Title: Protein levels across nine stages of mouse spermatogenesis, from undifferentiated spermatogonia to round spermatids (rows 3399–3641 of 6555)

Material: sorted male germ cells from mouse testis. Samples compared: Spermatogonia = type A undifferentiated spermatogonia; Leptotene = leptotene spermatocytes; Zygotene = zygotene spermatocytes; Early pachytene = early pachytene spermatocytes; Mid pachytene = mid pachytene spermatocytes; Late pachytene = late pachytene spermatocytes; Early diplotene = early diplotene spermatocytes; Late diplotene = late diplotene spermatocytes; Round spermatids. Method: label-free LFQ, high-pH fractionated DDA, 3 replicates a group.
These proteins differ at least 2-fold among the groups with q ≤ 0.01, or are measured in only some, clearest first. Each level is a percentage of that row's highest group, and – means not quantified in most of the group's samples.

gene	accession	Spermatogonia	Leptotene	Zygotene	Early pachytene	Mid pachytene	Late pachytene	Early diplotene	Late diplotene	Round spermatids
Yes1	Q04736	28	71	95	100	49	33	29	31	29
Foxp1	P58462	100	10	–	–	–	–	–	7	–
Ccdc47	Q9D024	37	51	73	72	71	85	100	99	58
Nfs1	Q9Z1J3	32	43	54	74	92	93	100	86	87
Cop1	Q9R1A8	100	34	23	25	19	25	17	–	38
Ralgapa1	Q6GYP7	32	58	100	93	65	59	46	52	54
Dhdh	Q9DBB8	100	40	35	32	19	11	15	15	20
Gapdhs	Q64467	–	40	9	36	20	–	–	–	100
Ndufa7	Q9Z1P6	60	29	53	63	77	100	89	86	94
Slc25a22	Q9D6M3	29	20	100	83	2	4	–	37	88
Dad1	P61804	19	30	76	63	48	47	79	100	68
Gatb	Q99JT1	28	31	52	64	87	92	100	92	55
Rsrc1	Q9DBU6	27	24	31	45	69	100	63	54	61
Arhgef17	Q80U35	100	18	15	9	3	4	–	8	–
Mastl	Q8C0P0	100	49	17	14	23	12	11	15	12
Rbm14	Q8C2Q3	45	42	39	50	67	79	98	98	100
Plekha1	Q8BUL6	100	32	41	15	–	–	–	–	–
Cul2	Q9D4H8	78	48	36	41	89	93	100	78	85
Camsap2	Q8C1B1	56	100	37	32	13	32	10	–	19
Tial1	P70318	48	31	31	27	54	66	62	100	88
Sacm1l	Q9EP69	55	69	100	94	41	38	36	36	33
Serinc3	Q9QZI9	17	19	100	63	79	62	36	46	83
Rbbp8	Q80YR6	28	91	100	80	82	81	90	76	50
Birc6	O88738	74	100	84	77	65	55	42	38	45
Usp16	Q99LG0	88	33	82	100	50	31	35	12	43
H1-0	P10922	100	30	46	47	37	37	29	28	39
Brap	Q99MP8	29	100	86	51	33	34	32	41	38
Klhl22	Q99JN2	20	23	85	66	100	65	41	15	24
Fam241a	Q9CZL2	9	16	70	52	42	95	100	47	60
Brk1	Q91VR8	100	81	52	76	84	60	43	25	30
Tmem30c	Q9D4D7	–	–	–	–	10	79	77	100	42
Ndrg3	Q9QYF9	41	100	72	42	35	38	47	91	97
Surf6	P70279	100	67	48	31	23	16	8	5	9
Abce1	P61222	52	100	85	64	54	47	47	37	47
Taf5	Q8C092	32	82	100	81	70	70	78	75	64
Acad8	Q9D7B6	74	87	100	88	33	32	29	30	47
Urb1	Q571H0	42	38	68	85	62	72	89	100	56
Morc1	Q9WVL5	100	4	4	6	6	1	–	–	12
Atxn2l	Q7TQH0	47	38	44	53	83	95	80	92	100
Trip6	Q9Z1Y4	100	97	10	12	–	–	–	–	4
Ap1s2	Q9DB50	7	23	76	100	85	69	47	59	54
Paox	Q8C0L6	100	33	21	18	31	34	19	27	25
Manea	Q6NXH2	–	59	22	61	62	80	86	100	75
Dhrsx	Q8VBZ0	13	17	75	100	17	–	–	–	–
Sec22b	O08547	32	54	100	92	66	60	87	97	68
Bcl7b	Q921K9	38	23	54	74	74	93	95	100	53
Lrrfip2	Q91WK0	37	37	47	50	82	86	72	70	100
Set	Q9EQU5	82	30	41	28	47	68	100	73	94
Clcc1	Q99LI2	43	37	90	81	60	71	89	100	72
Shtn1	Q8K2Q9	100	9	3	–	–	–	–	–	–
Sdhb	Q9CQA3	33	38	62	69	64	74	92	100	92
Rbis	Q0VG62	45	24	18	29	78	56	100	49	17
Kif20b	Q80WE4	69	95	36	93	100	76	43	44	38
Mafg	O54790	100	16	21	14	–	–	–	–	–
Mphosph8	Q3TYA6	30	47	54	69	88	97	100	80	68
Stat3	P42227	100	63	79	72	79	70	50	32	33
Mtss1	Q8R1S4	100	26	–	–	–	–	–	–	6
Arl1	P61211	29	40	72	56	52	49	95	100	94
Pc	Q05920	45	57	100	85	53	43	44	40	39
Mpc1	P63030	10	35	100	88	38	38	34	39	10
Sms	P97355	30	100	94	76	30	53	23	21	32
Ppp2r2a	Q6P1F6	100	95	55	54	46	49	41	36	42
Mau2	Q9D2X5	39	28	100	75	52	50	41	22	16
Zfyve16	Q80U44	33	34	34	33	46	67	58	62	100
Pmm2	Q9Z2M7	35	24	25	26	58	69	83	86	100
Cyb5r2	Q3KNK3	10	20	–	26	–	29	22	55	100
Eif3g	Q9Z1D1	85	66	36	43	69	75	85	88	100
Tbc1d17	Q8BYH7	51	43	30	28	50	85	100	99	90
Mkln1	O89050	41	39	37	63	95	100	82	69	63
Mex3d	Q3UE17	17	30	14	18	–	–	–	–	100
Pfdn2	O70591	62	100	72	64	48	41	44	34	37
Gstk1	Q9DCM2	52	100	73	66	27	29	28	26	34
Drc7	Q6V3W6	11	–	9	7	5	26	62	100	94
Numb	Q9QZS3	25	62	100	74	65	67	66	61	40
Morc2a	Q69ZX6	49	100	94	28	36	36	45	38	42
Nubp2	Q9R061	78	42	28	21	39	42	43	100	65
Pan2	Q8BGF7	100	26	28	39	26	21	17	24	38
Vps13b	Q80TY5	29	39	77	100	92	99	83	64	76
Nkap	Q9D0F4	77	40	75	43	10	48	79	100	35
Arf2	Q8BSL7	33	79	100	82	46	34	9	33	48
Mkrn1	Q9QXP6	15	–	16	–	43	67	62	100	93
Eif3i	Q9QZD9	100	76	37	43	72	65	63	58	71
Hmbox1	Q8BJA3	75	58	100	39	23	13	30	32	17
F11r	O88792	100	12	5	21	–	14	12	–	–
Psme3	P61290	100	69	41	36	55	61	68	59	55
Cep131	Q62036	37	53	40	41	56	62	94	84	100
Lyst	P97412	29	79	100	69	39	34	16	29	22
Clk4/Clk1	O35493	18	–	46	60	34	53	67	84	100
Ark2n	Q8BH50	20	67	71	76	100	75	70	47	51
Dzip1	Q8BMD2	14	–	–	–	21	56	73	87	100
Cep120	Q7TSG1	45	100	82	93	66	43	32	23	33
Ttll5	Q8CHB8	12	25	39	43	49	53	57	64	100
Ndufa6	Q9CQZ5	62	27	51	68	84	83	100	68	60
Scmh1	Q8K214	69	99	100	89	27	42	32	31	39
Hnrnpab	Q99020	100	69	66	56	39	29	33	43	62
Borcs5	Q9D920	28	55	72	72	84	100	80	68	65
M6pr	P24668	88	65	100	91	57	27	29	45	46
Nt5c3a	Q9D020	80	100	74	65	44	41	31	29	35
C4b	P01029	–	–	8	100	34	–	9	7	90
Psmd7	P26516	74	37	39	40	73	76	94	93	100
Agk	Q9ESW4	39	42	53	55	65	85	100	98	81
Tmed5	Q9CXE7	31	74	100	85	40	40	43	33	31
Dhtkd1	A2ATU0	35	74	100	77	34	29	35	29	26
Mmgt1	Q8K273	19	52	100	71	51	29	19	19	31
Tmem161b	Q8C2L6	–	22	76	68	84	100	99	90	75
Zfr	O88532	37	58	56	50	76	80	86	100	75
Rad54l	P70270	100	45	6	6	20	16	8	6	6
Dbt	P53395	73	85	100	80	44	46	27	65	57
Pithd1	Q8BWR2	29	40	81	59	80	91	97	86	100
Stk4	Q9JI11	100	74	72	60	48	46	46	45	38
Crocc	Q8CJ40	76	92	89	100	66	53	44	39	43
Lrrfip1	Q3UZ39	100	42	15	9	–	–	–	–	–
Smpd4	Q6ZPR5	49	54	100	76	50	52	49	46	37
Morn2	Q6UL01	–	–	–	–	25	59	83	100	89
Ube2d3	P61079	15	62	45	42	45	56	76	99	100
Gsta3	P30115	100	16	17	15	10	–	–	10	12
Scoc	Q78YZ6	18	73	100	77	–	–	–	10	28
Gpr180	Q8BPS4	–	14	–	–	34	100	92	41	42
Galnt12	Q8BGT9	16	97	100	78	32	23	19	18	11
Aif1	O70200	100	–	–	6	–	–	–	–	14
Ufsp2	Q99K23	33	38	58	66	100	64	50	39	41
F8a1	Q00558	79	100	91	69	49	40	33	23	32
Bcl2l13	P59017	76	100	100	77	65	47	16	50	32
Hexa	P29416	67	71	100	91	50	37	33	30	39
Marchf11	Q8CBH7	–	–	–	–	6	2	6	16	100
Arhgap5	P97393	37	45	56	50	84	96	100	84	75
Clp1	Q99LI9	33	42	31	40	52	71	71	100	97
Nup107	Q8BH74	81	69	87	100	79	48	46	47	39
Eef1akmt2	Q9D853	27	45	88	88	100	78	86	63	55
Rfc1	P35601	100	73	67	54	33	32	31	55	56
Rida	P52760	100	66	70	61	37	21	32	25	43
Apip	Q9WVQ5	51	68	42	36	57	85	87	100	88
Chmp6	P0C0A3	14	25	47	46	27	38	61	100	73
Cisd1	Q91WS0	28	35	55	67	81	92	91	100	92
Myl6b	Q8CI43	36	100	89	79	52	46	30	33	41
Atad1	Q9D5T0	32	52	76	86	78	90	96	100	67
Q9CYI0	Q9CYI0	26	31	75	81	66	100	66	61	61
Galnt2	Q6PB93	100	2	2	1	3	4	5	4	6
Hdgf	P51859	56	51	37	39	60	86	78	99	100
Ppil2	Q9D787	88	100	59	36	40	45	39	36	47
Stx5	Q8K1E0	100	30	44	51	53	77	86	97	73
Nhp2	Q9CRB2	98	81	100	65	6	11	–	8	7
Ebf3	O08791	16	100	5	–	–	–	–	–	–
Mtr	A6H5Y3	100	42	42	38	66	57	44	37	36
Ppox	P51175	100	31	63	56	52	44	34	37	26
Tcea1	P10711	58	100	98	69	87	67	44	33	46
Med23	Q80YQ2	86	37	69	83	100	79	71	33	28
Tmed1	Q3V009	100	9	18	21	13	–	–	–	–
Mapda	Q80SY6	100	90	72	59	48	40	35	24	35
Tinf2	Q9QXG9	30	53	66	32	44	76	100	8	26
Sdk1	Q3UH53	25	16	100	55	35	21	14	–	1
Prpsap1	Q9D0M1	100	48	42	28	30	30	34	42	46
Ndufv2	Q9D6J6	46	34	44	58	66	89	87	100	97
Atrx	Q61687	100	53	38	22	–	–	–	–	–
Fkbp11	Q9D1M7	93	11	100	75	53	39	25	20	20
Xpnpep3	B7ZMP1	30	36	45	71	100	76	85	90	69
Myadm	O35682	100	–	–	8	–	–	–	–	–
Tssk1b/Tssk2	Q61241	–	–	5	–	–	–	–	–	100
Prrc2a	Q7TSC1	39	55	47	47	66	74	83	86	100
Lrch3	Q8BVU0	60	25	41	62	100	80	69	71	53
Ago3	Q8CJF9	14	100	90	56	32	32	38	21	20
Rprd1b	Q9CSU0	31	53	38	38	36	49	74	100	69
Ncln	Q8VCM8	33	49	70	81	67	74	81	100	84
Bax	Q07813	67	100	75	59	39	28	41	39	39
Lzic	Q8K3C3	35	48	40	44	77	54	73	90	100
Hexim1	Q8R409	100	56	31	27	37	37	37	43	35
Urod	P70697	69	100	72	67	57	45	33	32	36
Arid1a	A2BH40	100	62	61	76	65	55	43	36	42
Gtf3c4	Q8BMQ2	30	20	41	52	70	82	88	100	97
Pias4	Q9JM05	26	33	33	32	36	39	53	56	100
Haus8	Q99L00	42	100	76	62	48	30	29	26	29
Yy1	Q00899	20	34	42	57	82	100	94	78	59
Sufu	Q9Z0P7	90	66	50	23	22	17	–	38	100
Dap	Q91XC8	8	45	100	80	12	45	98	16	10
Smyd2	Q8R5A0	58	100	13	12	34	24	17	9	11
Arhgap23	Q69ZH9	24	15	54	55	88	100	91	79	78
Fbxo7	Q3U7U3	26	100	63	66	78	63	83	66	71
Ythdf1	P59326	100	64	52	53	70	49	37	26	34
Rpf1	Q7TND5	100	62	35	19	28	12	8	9	8
Gpn3	Q9D3W4	100	61	47	36	25	28	10	11	13
Scap	Q6GQT6	51	18	100	74	35	20	37	39	30
Klc3	Q91W40	21	100	26	16	8	–	–	–	17
Elp3	Q9CZX0	96	100	70	65	63	58	40	40	51
Alg3	Q8K2A8	21	21	64	81	83	96	90	78	100
Arhgdia	Q99PT1	100	40	66	56	39	23	26	21	32
Cep85	Q8BMK0	52	41	41	58	89	100	89	96	65
Gzf1	Q4VBD9	35	17	50	100	73	43	35	24	21
Ccny	Q8BGU5	45	84	98	100	77	28	45	51	51
Macrod1	Q922B1	–	21	49	34	34	59	100	96	85
Rest	Q8VIG1	100	–	13	15	9	–	–	–	–
Prr11	Q8BHE0	27	18	67	100	71	66	49	50	23
Asb3	Q9WV72	12	46	12	28	31	56	84	100	59
Riox1	Q9JJF3	100	20	13	27	27	30	25	44	18
Senp6	Q6P7W0	24	44	55	71	87	100	83	71	52
Ggct	Q9D7X8	42	100	21	26	36	60	81	72	87
Mat2a	Q3THS6	90	100	62	58	69	57	41	36	42
Asb1	Q9WV74	–	49	100	94	37	23	27	34	33
Mrpl52	Q9D0Y8	80	45	100	64	56	42	12	78	50
Tsg101	Q61187	38	55	47	43	67	78	83	95	100
Haus3	Q8QZX2	49	100	88	75	64	52	48	38	31
Sdhc	Q9CZB0	24	30	79	72	65	58	98	100	67
Mterf2	Q8BKY8	25	24	27	19	–	49	58	100	96
Nenf	Q9CQ45	100	–	36	46	31	17	14	–	–
Tjp2	Q9Z0U1	100	17	12	5	12	24	29	7	38
Impdh1	P50096	100	20	12	11	5	–	–	–	–
Echs1	Q8BH95	100	69	64	54	48	31	45	33	38
Hirip3	Q8BLH7	40	72	43	33	73	100	82	74	91
Inpp4a	Q9EPW0	100	14	29	33	23	–	–	–	9
Wdr4	Q9EP82	90	100	94	64	49	51	37	34	34
Znf451	Q8C0P7	71	99	100	76	50	40	30	23	27
Rxrb	P28704	100	27	18	13	18	13	12	2	–
Rbm28	Q8CGC6	100	93	90	68	45	42	32	30	31
Lamtor2	Q9JHS3	31	84	100	46	33	31	33	41	23
Csnk2b	P67871	44	45	38	37	78	81	83	88	100
Mphosph6	Q9D1Q1	100	16	24	32	55	48	46	38	41
Ugt1a7	Q6ZQM8	100	40	22	48	17	9	26	20	27
Coq7	P97478	34	74	100	65	42	32	45	38	25
Birc5	O70201	62	21	10	–	14	31	56	100	47
Ube3a	O08759	34	60	44	34	36	49	69	81	100
Isoc1	Q91V64	91	100	84	65	48	30	28	31	36
Ptpn9	O35239	58	14	20	20	7	17	38	55	100
Nr2c1	Q505F1	31	24	15	56	100	77	72	58	72
Cpsf7	Q8BTV2	34	43	85	79	100	88	79	67	67
Depdc5	P61460	42	65	100	65	50	44	44	28	39
Nudc	O35685	76	61	40	48	92	97	96	84	100
Ankrd46	Q8BTZ5	100	38	45	34	18	9	–	21	10
Cotl1	Q9CQI6	100	16	15	16	21	14	9	23	17
Pold1	P52431	69	100	61	44	59	54	47	37	40
Recql5	Q8VID5	63	100	84	63	68	65	41	17	51
Slc29a1	Q9JIM1	71	100	41	34	24	20	46	96	65
Gtf2f1	Q3THK3	56	100	80	65	55	48	35	37	47
Pknox1	O70477	12	16	17	14	55	8	53	5	100
Mark1	Q8VHJ5	45	13	65	67	83	96	76	100	47
Sohlh2	Q9D489	100	6	6	19	26	–	–	–	6
Chn1	Q91V57	69	75	98	80	60	49	34	38	100
Hcfc2	Q9D968	22	100	70	55	45	55	41	48	44
Rap2b	P61226	100	20	29	25	17	12	27	21	18
Tmed3	Q78IS1	28	27	78	100	94	59	65	45	54
Hmox2	O70252	53	90	100	74	43	36	43	64	79
Mnat1	P51949	44	34	40	60	86	98	100	95	89
P4ha2	Q60716	100	31	–	5	–	–	–	–	–
Ergic1	Q9DC16	100	74	77	69	44	36	35	36	45
Pnpla2	Q8BJ56	71	21	18	21	50	40	30	35	100